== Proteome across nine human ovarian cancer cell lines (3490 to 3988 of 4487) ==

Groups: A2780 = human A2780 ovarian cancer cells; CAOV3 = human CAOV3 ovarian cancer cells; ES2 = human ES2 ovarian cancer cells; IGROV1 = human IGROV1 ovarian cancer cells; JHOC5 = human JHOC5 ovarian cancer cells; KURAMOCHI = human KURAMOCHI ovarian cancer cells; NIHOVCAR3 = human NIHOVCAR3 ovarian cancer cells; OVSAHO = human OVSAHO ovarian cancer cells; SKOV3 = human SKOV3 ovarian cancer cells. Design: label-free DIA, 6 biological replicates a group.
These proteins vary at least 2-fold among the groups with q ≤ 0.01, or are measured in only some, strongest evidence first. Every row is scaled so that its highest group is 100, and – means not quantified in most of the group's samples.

gene_name	A2780	CAOV3	ES2	IGROV1	JHOC5	KURAMOCHI	NIHOVCAR3	OVSAHO	SKOV3
ALDH16A1	54	50	41	48	50	100	66	59	71
PRIM2	91	48	100	92	76	36	70	57	58
SMARCD2	55	74	85	90	80	85	100	70	36
BRAT1	68	–	100	96	70	39	83	39	51
NCAM1	–	19	–	97	–	100	62	84	–
C12orf57	61	100	47	53	54	52	69	53	68
POLR1D	78	43	92	80	100	57	75	64	46
NUBP2	55	42	61	55	53	45	100	36	48
CRYL1	–	–	56	36	–	–	–	63	100
MARS2	–	23	40	100	–	53	32	52	–
MED1	88	62	87	74	48	28	100	43	53
PTPN12	57	64	100	78	63	94	43	77	43
UPF3B	61	100	54	39	37	35	75	90	66
PIH1D1	85	37	47	68	47	55	100	47	45
NAA10	73	69	81	44	94	66	100	55	71
PHYHD1	81	–	53	100	–	31	44	–	–
WWTR1	–	–	–	86	43	46	92	24	100
CTIF	90	74	78	71	76	26	100	49	50
PSME3IP1	82	36	84	80	100	30	31	54	80
SUMO1	100	93	75	74	49	83	86	62	91
PRKAR2A	76	55	70	83	57	–	100	85	75
ID4	31	–	–	100	–	–	–	22	–
PRSS8	–	100	–	–	–	–	15	–	–
GATD1	26	43	61	60	58	100	46	88	77
SDSL	91	52	–	35	33	–	87	100	26
MRPS26	100	62	80	90	88	88	74	97	39
MED14	37	38	31	49	50	78	53	27	100
DOCK4	–	48	100	39	70	79	59	–	26
ERGIC2	43	–	43	33	60	65	71	–	100
FXN	100	33	56	66	75	56	56	50	66
RAB33B	66	91	47	62	58	89	100	64	89
GPAT3	–	23	–	100	91	–	–	–	61
MTPAP	79	79	97	100	43	83	67	60	65
RAB8B	66	69	71	81	52	31	35	100	66
RPLP1	71	55	72	67	53	60	100	65	43
NQO2	54	–	–	40	–	27	–	–	100
MPP1	–	21	25	–	54	–	–	20	100
VPS39	57	100	49	51	37	86	66	59	72
MVK	99	54	23	84	100	45	52	40	–
NSUN5	58	54	49	70	58	30	41	100	39
DSC2	–	–	–	–	–	25	100	–	–
PALMD	–	–	–	–	30	100	27	–	–
FERMT1	–	–	100	–	23	–	–	–	29
PBRM1	91	41	100	99	38	70	76	92	54
SCAF11	65	52	53	100	46	45	40	63	36
POLR1E	55	24	100	52	80	20	62	50	22
NCAPD3	88	56	89	100	74	–	80	45	59
FADS1	100	45	51	36	26	–	56	–	30
FMNL2	36	54	56	48	69	36	35	37	100
KIF1C/KIF1B/KIF1A	53	100	32	55	55	84	72	31	60
ABHD16A	49	66	35	95	57	92	55	100	43
CCNB1	70	–	100	54	59	–	87	76	36
BIN1	24	59	54	60	100	54	54	52	63
DEGS1	38	50	24	36	34	57	–	100	–
EPB41L1	–	35	–	40	–	32	38	62	100
DCLK1	–	100	–	73	–	38	–	–	45
ARPP19	84	55	75	78	76	58	60	38	100
TOLLIP	68	96	67	45	56	73	86	100	96
WDR48	64	47	55	62	33	52	100	80	46
CDCP1	–	100	–	–	100	–	54	–	44
DPF2	–	35	69	48	48	100	61	58	33
ANK3	49	39	25	47	27	15	29	27	100
TPCN1	–	100	33	22	72	41	68	76	78
HCLS1	–	–	100	–	–	–	75	–	6
P3H2	–	–	38	36	72	68	58	67	100
ACOT11	–	100	–	–	–	36	31	–	–
CASP4	–	39	100	29	81	–	29	52	–
PRC1	35	63	38	40	92	27	33	48	100
BABAM2	77	39	77	81	72	66	69	100	81
LRWD1	100	52	79	76	68	68	70	76	37
GPALPP1	100	44	49	–	25	64	33	–	58
CC2D1B	29	82	52	44	100	45	–	58	44
ALPL	–	–	–	–	–	78	35	100	–
CYP20A1	61	100	93	–	39	92	51	65	65
MECR	–	46	–	54	41	100	–	98	24
FXR1	56	100	79	50	68	75	65	54	66
MRPS15	78	69	58	69	100	58	72	65	36
ERLIN1	76	59	84	100	83	34	42	58	58
THBS3	45	–	–	–	23	52	34	100	–
IRF3	97	54	50	74	100	70	56	71	76
CLPB	71	84	56	51	53	100	65	58	46
SLC20A2	23	53	–	60	–	–	100	–	–
ZNF629	100	45	–	65	24	65	55	47	–
ABCB10	94	39	63	61	75	46	–	100	45
TPRN	–	100	–	27	–	40	66	58	37
ZFP36L2	39	–	39	100	–	62	–	73	49
LRRC8C	19	33	58	100	50	42	–	35	–
ACSS3	–	100	–	–	–	33	59	37	–
GRK2	81	78	100	94	70	54	75	38	43
ZNF148	39	48	46	46	30	69	88	100	55
LTN1	79	38	82	–	40	63	100	–	–
ZNF384	51	44	100	51	62	39	50	53	10
CYP1B1	100	23	–	–	–	25	–	–	48
LSM12	100	70	57	64	78	56	63	40	67
UCKL1	26	33	29	35	93	28	100	55	–
RPS6KB1	100	80	55	82	40	43	81	37	38
SH2D4A	54	49	–	–	32	–	46	–	100
MYO10	–	–	44	–	–	50	100	28	–
WASHC4	56	51	76	41	100	33	44	55	65
YY1	81	73	72	100	63	47	84	44	62
GDAP1	100	83	57	–	92	–	42	–	–
BSCL2	–	100	–	23	–	47	–	56	39
ANAPC5	100	24	71	52	52	–	52	40	–
MAP4K5	75	36	77	100	80	53	84	33	66
TOR4A	–	100	93	–	43	18	–	–	–
SLC2A3	100	95	–	36	37	–	–	48	–
COMMD9	32	39	40	55	54	39	51	47	100
ATAD2	65	–	65	54	31	69	100	78	39
TAF5L	100	–	74	–	–	51	29	–	–
NDUFAF4	91	72	78	83	100	37	78	60	100
FAR2	26	–	100	–	–	–	–	–	–
KIF22	69	45	88	100	59	66	51	92	51
FYTTD1	59	38	38	53	65	100	74	58	68
FADS2	100	83	–	–	–	–	42	–	–
YES1	47	73	55	43	59	45	100	–	78
PTBP2	71	31	63	100	51	56	44	46	61
CDC42EP4	37	53	34	100	32	65	44	74	42
RUSF1	70	65	38	59	69	100	63	92	86
WAPL	99	79	100	97	55	47	85	96	69
PSG8	–	40	–	–	–	100	44	41	57
ABR	35	–	34	–	100	57	–	–	36
XAB2	82	60	77	100	71	44	80	65	45
RPAP1	64	34	47	34	20	19	100	29	–
LAMTOR2	73	42	40	82	75	100	84	88	44
CBFB	100	61	96	46	96	46	54	57	93
NUDT19	37	61	46	34	50	47	58	100	49
KIF13B	22	100	57	55	50	–	58	–	84
SGCE	–	100	–	49	–	–	–	–	25
SLC4A7	100	–	31	17	37	–	58	–	56
HSPA13	51	49	85	49	39	47	100	39	67
TONSL	–	31	46	100	34	76	33	25	43
IMUP	–	100	–	17	35	95	26	54	49
ANAPC4	100	46	64	81	71	45	68	79	43
GATB	99	45	72	83	79	100	55	63	59
SDAD1	86	–	100	76	53	35	97	68	46
PPAN	84	50	66	80	82	34	56	100	40
RANBP10	79	33	35	77	82	100	97	46	44
CCND1	–	48	100	78	86	–	57	–	–
DGKA	42	78	–	31	55	100	–	–	48
RTF2	35	70	63	74	66	75	65	100	53
TRMT5	74	61	100	72	67	53	69	44	47
FAM114A1	45	36	95	33	47	77	–	48	100
KHDRBS3	–	34	36	–	25	100	47	49	31
UBE2J1	25	100	39	31	52	63	–	25	45
SERPINE2	–	29	–	–	100	–	–	27	53
UBASH3B	–	–	38	–	100	–	–	–	59
TRUB1	100	74	78	69	57	38	75	85	58
MANF	83	44	49	75	58	51	77	100	64
DHX33	62	50	100	75	98	–	79	85	37
SMYD5	74	52	65	54	49	59	68	55	100
THOC5	39	81	54	50	36	43	100	46	35
MLKL	–	96	38	–	100	–	–	–	41
PNMA2	–	–	–	21	100	–	–	–	–
BRD7	100	–	36	90	30	–	–	56	–
GGA3	52	66	56	70	100	61	73	95	32
IRF9	30	100	–	–	–	90	–	–	–
TSSC4	100	37	65	78	59	53	81	96	58
NAA20	79	41	68	40	74	53	100	40	59
TMUB1	60	83	51	72	85	100	38	71	–
FYCO1	58	62	45	100	61	37	91	41	57
IBA57	71	37	–	49	100	99	–	96	35
STING1	–	100	–	37	–	95	–	–	76
PLTP	18	43	–	–	–	41	41	100	–
RSBN1	79	–	89	91	52	36	–	100	–
HSP90AB4P	67	37	100	77	58	58	42	60	41
ILKAP	76	84	82	100	61	68	62	48	74
ORC3	100	59	84	65	54	68	61	47	45
HJURP	86	62	77	49	69	40	24	100	40
SMARCE1	45	65	74	80	79	100	73	82	81
TFB1M	66	33	100	87	86	38	48	34	33
CCDC85C	82	76	53	78	22	–	100	–	56
CCNH	63	41	100	72	71	33	97	45	94
MPDZ	92	41	73	–	54	100	46	40	61
XPO4	81	–	76	69	58	100	39	52	82
BPNT2	70	70	73	59	94	99	97	47	100
CHMP1A	76	65	95	61	99	46	22	57	100
BCAT2	66	46	48	100	73	80	66	79	91
TMEM14C	–	67	32	34	65	100	–	86	–
ARB2A	27	74	40	51	–	48	71	100	90
SWAP70	46	46	47	32	50	73	65	48	100
OXA1L	76	65	59	37	100	56	41	70	54
SUOX	89	–	19	100	–	–	–	–	–
MRPS33	80	84	49	76	99	100	39	56	44
PIGK	44	87	43	57	51	100	56	44	55
SFT2D2	32	–	–	46	43	62	77	100	–
ARID3B	100	–	–	40	35	–	–	–	–
SURF2	35	–	42	44	38	–	100	44	–
COX7A2	95	48	56	75	100	97	52	87	66
PREX1	–	–	100	–	–	–	–	–	32
QSOX1	–	91	65	28	56	100	75	43	82
IRF2BP1	78	32	58	55	38	80	73	100	–
DIS3L2	67	47	68	44	40	52	80	49	100
SPIN1	68	41	46	85	–	47	39	46	100
FAM120C	–	100	65	–	–	38	37	83	49
ZWILCH	79	49	100	80	62	65	88	30	80
NUDT4	64	30	100	69	41	59	42	45	83
MON2	64	58	61	45	78	46	60	53	100
TAF6	87	40	63	100	49	43	57	69	–
FSD1	36	100	38	37	–	18	39	58	–
STRIP1	63	100	31	64	80	69	36	62	71
NUDT16L1	61	49	66	43	44	77	100	53	28
RBCK1	46	27	–	–	100	33	–	–	39
ATF7IP	50	40	78	100	–	52	100	22	–
RIGI	49	45	57	–	66	95	100	36	–
RABL2A/RABL2B	–	–	–	24	100	–	81	45	96
MRPL48	66	100	68	77	77	73	53	77	47
UBFD1	64	50	49	52	50	100	59	49	60
BCR	85	100	34	59	71	35	92	53	49
FIBP	62	44	100	81	–	26	79	89	–
WDR55	30	100	72	29	67	61	38	83	54
ATP2C1	40	100	52	75	52	56	80	74	61
TDP2	73	100	62	85	49	38	49	40	41
HNRNPAB	97	100	96	45	76	58	70	99	82
FHIP2A	28	41	36	69	38	53	57	63	100
SDE2	84	43	85	62	100	44	64	53	32
PDE4DIP	–	23	30	–	–	28	20	–	100
ZNF706	49	32	100	86	61	45	69	24	89
TARBP1	54	87	48	32	38	75	57	100	56
CUSTOS	100	47	37	41	34	42	85	–	42
RNASEH2A	70	82	100	45	55	58	74	83	98
MRPL40	57	100	45	49	62	66	52	72	39
TBC1D22A	41	65	47	38	100	51	45	57	57
DDR1	–	100	56	18	45	96	59	63	–
COMMD3	46	57	51	80	79	53	90	72	100
MFN1	58	88	71	45	99	90	100	89	61
GPAA1	42	61	39	73	59	100	63	60	46
PPIE	80	100	45	86	74	83	61	74	87
NCOA7	–	19	–	–	–	100	–	–	–
ALDH3B1	–	100	–	–	–	–	39	34	78
CCDC9	44	43	57	49	49	100	52	44	63
UACA	95	95	93	–	55	39	53	44	100
PPP4R2	69	100	47	73	52	36	72	46	40
NDUFA11	87	67	55	67	85	44	50	100	97
PYGM	–	100	–	43	43	43	21	50	52
SNRPC	100	36	68	79	53	59	54	86	43
RILPL1	100	–	–	–	26	–	–	50	62
SNX16	100	–	36	–	73	49	–	–	43
DYNLT3	–	49	65	45	86	30	54	100	88
NSD2	51	48	100	94	58	–	78	63	–
ABCB8	–	68	–	–	–	100	23	45	–
IFT74	66	–	84	42	–	100	92	98	42
NFATC2IP	100	38	–	87	66	27	–	23	–
INTS5	100	24	96	89	53	49	92	79	–
TCF12	77	100	36	100	83	48	52	40	76
PPP2R5E	55	86	78	62	100	76	45	60	94
RCOR3/RCOR1	100	56	41	77	47	57	95	51	63
EML3	63	73	95	50	69	79	59	100	41
LRCH2	–	–	–	–	–	15	100	53	–
RBBP6	100	37	74	84	52	63	60	60	60
ZFPL1	–	71	92	40	72	84	83	100	65
FGF2	23	–	33	–	92	–	–	–	100
DDB2	79	87	–	61	100	26	33	–	43
ITSN2	29	45	28	40	82	100	38	22	26
LGMN	31	63	–	100	36	43	52	34	80
LYPLA2	29	47	33	39	51	100	35	71	32
IGSF8	–	76	–	45	32	100	93	80	91
NEDD4	70	25	100	–	97	–	86	30	–
COL6A1	52	53	100	44	37	82	40	–	–
NOVA1	100	–	–	–	27	37	–	83	–
EXOC6	55	100	23	93	26	69	79	55	–
MAEA	82	100	40	76	85	87	52	35	95
PPFIA1	61	56	100	53	56	45	43	53	44
ZNF280C	100	58	62	60	62	38	79	43	51
POLR1A	63	48	71	96	100	47	60	77	47
RAPGEF6	49	35	46	100	34	–	31	34	42
SNX18	–	–	–	–	33	–	86	100	–
MCAT	53	57	59	64	91	100	52	48	64
NDUFB8	87	70	68	53	84	45	57	100	60
SMPD4	49	74	63	52	100	62	48	55	51
TMBIM1	–	64	31	–	44	59	100	38	73
STK10	49	41	85	46	100	63	26	40	66
ALKBH2	100	–	–	100	50	37	37	91	–
PIK3R2	41	59	34	28	–	44	55	100	–
ORC4	100	47	67	76	48	73	69	43	78
MTRR	38	98	82	26	100	52	30	82	57
CBX8	98	42	49	90	86	48	52	100	36
MAP1A	100	–	–	24	–	31	37	29	–
ANAPC2	80	46	76	93	60	58	100	48	54
ZMYM3	100	–	37	93	62	52	69	70	–
TBC1D10A	31	79	39	34	100	49	79	25	–
TDRD3	100	–	33	57	36	47	–	85	48
SNTB2	51	67	76	39	57	60	–	67	100
HNRNPH2	46	75	37	100	77	95	69	88	88
BTF3L4	49	84	59	75	64	100	62	79	44
AP1M2	–	50	–	–	–	–	100	–	–
DGLUCY	–	81	–	41	–	100	–	72	–
TTK	25	77	100	–	29	64	67	33	52
USP13	78	71	82	52	100	88	59	59	22
HTATSF1	59	100	65	88	68	44	52	51	39
OAS3	66	100	31	36	90	33	51	34	44
EARS2	100	42	84	88	59	99	44	74	55
CLP1	100	54	68	60	67	36	78	50	60
JAK1	–	44	47	–	100	70	33	31	80
MRPL10	59	86	62	44	69	54	67	100	72
CDK5RAP3	48	49	78	42	60	44	62	48	100
GALK2	100	–	76	–	54	–	79	–	43
UBASH3A	42	67	34	33	46	50	23	52	100
GET4	79	78	82	94	100	85	67	69	40
RAP1GAP	–	32	–	–	59	100	–	54	–
Mgu	52	48	64	51	–	36	53	100	47
SESTD1	–	–	–	100	–	–	–	–	35
OXSM	45	–	56	100	41	52	41	68	–
CST3	–	85	–	97	40	55	49	100	70
ACBD5	42	100	54	85	40	52	77	65	91
C2CD5	55	61	82	100	44	–	89	80	–
MORC3	93	32	100	59	67	58	85	–	89
POLR2J	89	70	100	76	68	45	83	73	56
CSNK1E	100	44	61	69	26	49	–	–	–
RAB1A	61	76	46	84	62	100	40	82	76
CTSL	–	35	66	72	91	55	73	49	100
MFF	35	100	–	28	52	43	31	67	68
TRPM4	91	100	–	–	–	–	–	–	38
PNKP	98	72	–	84	61	100	64	35	60
ITGB8	–	70	–	–	–	59	100	31	–
ANK1	100	31	72	100	–	92	–	84	48
HDGFL3	100	–	37	87	43	44	–	–	36
SORBS3	63	76	36	89	100	71	–	81	92
SMPDL3B	–	30	–	31	–	100	91	61	–
ACP6	43	–	–	34	46	60	42	27	100
STRBP	58	53	54	100	35	41	89	59	52
CAPN5	–	–	51	–	22	32	100	40	–
NAA16/NAA15	74	55	78	43	77	56	100	48	60
UTP3	91	77	100	85	50	46	93	95	77
MED23	45	69	67	85	72	50	100	63	67
ENO3	49	22	83	100	47	26	82	73	–
AQR	76	69	86	100	78	48	79	60	71
POMGNT1	77	34	–	–	100	42	–	69	–
MEN1	100	90	98	78	46	64	78	95	68
MADD	20	100	–	–	–	–	–	–	–
UBR1	66	89	77	41	50	46	100	–	38
ATF2	100	–	–	60	–	37	–	–	27
GADD45GIP1	64	53	59	61	70	68	43	100	45
KIF14	87	–	87	59	100	37	41	45	55
PARS2	31	34	–	54	33	100	–	79	–
COL1A1	16	84	40	–	–	–	–	–	100
MRM1	33	–	42	41	100	–	35	52	30
NOL9	85	67	85	60	67	62	100	72	45
AGO3/AGO2/AGO1	–	54	36	48	47	98	42	100	–
SORBS1	–	28	–	28	–	100	–	–	–
DLX6	100	–	–	47	–	–	28	–	–
HOOK2	–	74	–	–	50	–	56	100	22
GATM	43	55	50	36	42	28	49	41	100
REPS1	45	43	100	43	62	69	71	51	74
AGPAT5	94	61	100	74	89	40	54	61	87
GOLPH3L	46	58	39	48	35	100	67	66	43
ZGPAT	73	57	44	89	100	61	43	83	–
CDYL	73	42	53	100	56	72	57	64	54
RBM47	63	80	38	100	51	68	56	40	39
AKAP8L	77	59	69	78	42	54	44	100	–
NDUFB3	84	77	69	52	89	41	58	100	70
PDCL	72	57	100	67	44	43	69	55	65
MGAT1	80	47	66	52	55	45	54	91	100
PHC2	49	–	71	41	56	44	–	100	–
EMC8	72	33	81	57	100	–	66	42	55
DCAKD	58	100	47	44	35	–	79	62	55
RNPS1	83	42	65	100	67	81	65	65	52
CXADR	–	37	–	57	80	73	100	31	–
PTPMT1	–	100	–	15	–	–	–	76	–
SLC16A1	63	84	47	80	59	98	51	100	74
SMARCD1	56	62	100	55	49	81	52	89	78
UEVLD	48	–	51	–	59	43	78	–	100
B3GAT3	–	100	–	29	–	53	48	45	43
RCC1L	90	48	60	67	67	100	77	95	45
KDSR	85	63	78	45	100	35	59	90	66
WDR41	42	55	49	55	55	29	100	30	97
SAR1B	39	94	60	45	69	100	52	84	88
CTPS2	59	53	67	82	79	55	49	70	100
CETN2	35	52	44	48	89	50	79	70	100
ZNF22	–	–	86	100	–	26	–	96	–
HS2ST1	75	58	52	87	81	79	36	100	38
TRIO	–	–	97	–	62	100	43	36	78
EEF1AKMT2	98	66	100	40	39	–	55	43	57
GCFC2	100	100	100	47	63	26	75	90	30
NLRX1	–	–	–	56	74	48	28	79	100
HSPBP1	49	100	58	67	58	60	61	50	75
ACTR5	42	36	60	65	100	30	56	61	54
VAMP4	66	–	84	–	–	47	–	100	–
PPOX	65	–	62	54	69	100	70	99	39
CDC42BPA	51	89	37	47	50	100	42	59	51
PPP1R12C	38	55	30	46	34	59	–	–	100
KGD4	69	58	85	78	56	45	85	100	33
NOC3L	95	50	95	82	81	48	87	100	61
DDX60	100	20	–	–	67	87	–	–	55
ERCC6L	74	51	100	67	45	54	76	65	53
GINS4	68	54	74	100	87	38	46	62	80
CARNMT1	89	23	100	–	75	44	34	–	36
TRIM16	–	100	–	–	42	44	77	45	69
AS3MT	58	100	–	–	–	31	51	22	–
MYO1D	68	72	100	78	70	65	71	48	81
IFIT3	100	44	–	–	–	76	–	42	–
AFG2A	70	33	57	85	50	43	100	77	87
MRPL39	73	52	84	68	93	83	80	100	45
POP4	72	66	89	63	46	60	100	52	58
SPECC1	32	59	–	50	37	77	100	55	76
NDUFB11	63	74	47	58	65	75	64	100	56
MRPL55	70	100	65	74	85	70	53	74	39
RBKS	–	25	–	87	63	–	22	100	57
PLAAT3	–	81	–	97	100	–	–	–	35
MRM3	79	59	90	83	69	99	100	58	40
FRYL	49	95	100	79	71	66	56	56	75
DENND4C	59	44	46	100	43	28	87	21	79
BRD1	30	100	33	52	31	37	40	31	22
RARS2	44	41	59	61	52	100	67	57	89
GMIP	–	–	–	21	–	–	–	100	–
WDR45	68	83	82	41	44	55	–	100	39
EDRF1	36	25	79	15	100	–	49	36	–
LETMD1	–	–	19	–	–	–	–	100	–
VRK2	97	31	53	73	63	39	–	26	100
SMNDC1	88	52	100	87	71	46	98	78	64
RIOK1	49	–	100	76	36	83	58	65	–
MAFF	–	–	100	–	31	–	–	–	–
EMC7	49	85	59	57	100	38	64	57	43
FBXL8	100	100	29	–	–	32	42	47	–
DNAJC16	58	95	–	–	39	74	100	–	–
CALCRL	37	–	–	100	–	–	–	–	–
TMCC3	–	–	–	30	–	38	100	19	–
RBX1	77	75	74	66	73	100	46	69	72
DNAAF10	55	59	56	41	35	100	74	52	69
TARBP2	100	81	43	57	37	35	81	42	44
SNX4	40	58	50	35	41	48	100	49	89
EXOC6B	–	–	–	17	39	33	–	–	100
TSPAN14	–	41	33	65	47	–	31	47	100
ARID3A	100	–	–	50	–	–	–	–	–
CPNE2	–	25	–	50	35	–	–	–	100
SAFB	93	49	69	100	54	84	61	56	82
DYSF	–	29	–	–	–	–	–	49	100
RAB25	–	49	–	–	–	–	100	–	–
UBAC2	56	78	25	52	38	62	43	100	76
AGPAT4	–	–	–	100	–	32	–	–	61
LIN28A	66	–	–	100	–	–	–	–	–
ZMAT2	71	100	68	86	61	68	29	72	92
PYGO2	80	67	46	48	45	100	94	60	42
THY1	100	–	–	–	–	48	–	–	–
GNL3L	53	39	71	52	94	33	83	100	74
ZFP91	96	75	72	98	47	91	71	63	100
NHS	–	–	–	100	70	–	–	–	28
HOXB6	44	47	–	100	–	18	81	27	25
FILIP1L	100	–	–	–	–	34	–	–	–
THAP12	59	–	18	–	30	–	100	35	–
BCS1L	59	90	76	91	58	100	40	71	66
OAS1	–	100	–	–	32	78	–	–	–
MICU1	–	–	–	67	–	–	34	100	–
TOMM22	98	73	46	88	84	100	40	56	56
DMD	100	40	–	–	38	–	–	–	–
EDC3	97	100	64	90	70	36	70	55	92
ITGA1	100	–	–	–	–	–	–	–	46
TRIP11	47	100	64	46	57	57	90	52	68
DERA	69	68	57	46	61	67	92	68	100
EED	100	70	66	77	90	44	57	54	48
UAP1L1	100	81	–	85	97	37	77	–	64
SPG21	61	94	100	61	77	44	67	63	75
GPN1	75	48	100	78	85	59	86	79	70
CALCOCO1	–	100	31	27	–	–	72	62	77
MYDGF	76	68	80	93	64	74	46	73	100
EHHADH	–	100	–	42	–	–	51	–	48
RMND1	71	30	100	50	55	55	61	38	87
UBQLN2	55	52	59	100	77	38	60	93	78
SOX17	–	–	–	43	29	100	65	46	–
RPL22L1	30	–	44	100	–	–	–	–	–
RASA2	64	46	100	28	46	42	65	55	27
SPIRE1	–	35	–	46	–	–	–	–	100
BAK1	–	53	–	–	–	–	28	100	–
KLHL13	34	100	34	62	51	24	68	47	–
TAF9	78	46	73	100	50	51	81	62	44
COPS7B	100	94	75	48	43	93	56	66	70
MRPS9	75	67	75	81	100	81	72	93	49
ELP4	32	–	70	59	67	–	–	58	100
PHC3	46	33	64	100	34	–	32	88	–
LCN2	–	100	–	–	–	–	43	–	–
GCA	–	70	–	65	71	48	100	94	50
BIRC2	81	–	100	62	77	60	–	32	74
PPFIA4/PPFIA1	82	74	100	46	29	57	33	51	31
ISY1	86	59	87	98	70	40	100	91	70
BMP2K	34	50	51	77	62	100	75	42	38
FKBP11	–	–	100	–	–	20	43	–	–
TIMM21	100	45	52	49	83	50	54	83	69
ST13	67	100	51	74	97	69	42	68	78
ORC2	100	41	68	62	42	39	56	–	–
DCAF16	67	–	–	92	33	41	100	79	–
SUN2	–	29	–	100	33	62	–	–	–
FAM50A	51	69	73	71	100	47	41	68	77
LPCAT4	100	33	87	48	40	55	47	52	–
ATP5PF	52	58	36	61	64	62	40	100	69
MAN1A2	65	–	40	79	52	56	100	44	–
GTF2E2	75	–	64	52	100	36	84	–	41
DCP1A	85	30	83	100	46	–	88	69	–
EXOC2	48	69	59	50	56	69	100	65	73
PITPNM1	27	53	–	39	45	100	–	53	80
ISCU	67	38	46	80	100	70	37	96	52
MYO5A	–	–	62	51	48	–	57	40	100
SMC5	52	56	61	69	80	77	67	41	100
TYW5	94	52	85	47	84	57	100	–	43
NUSAP1	53	76	73	55	–	31	100	84	64
KLHDC4	95	44	60	100	65	–	–	63	32
CHRAC1	63	73	100	51	53	80	54	58	40
DCTD	97	49	70	38	92	75	97	59	100
DDX55	87	46	100	81	66	–	85	–	37
INPP5K	–	69	38	47	–	100	53	–	–
GTF2H3	100	–	42	33	77	–	–	–	–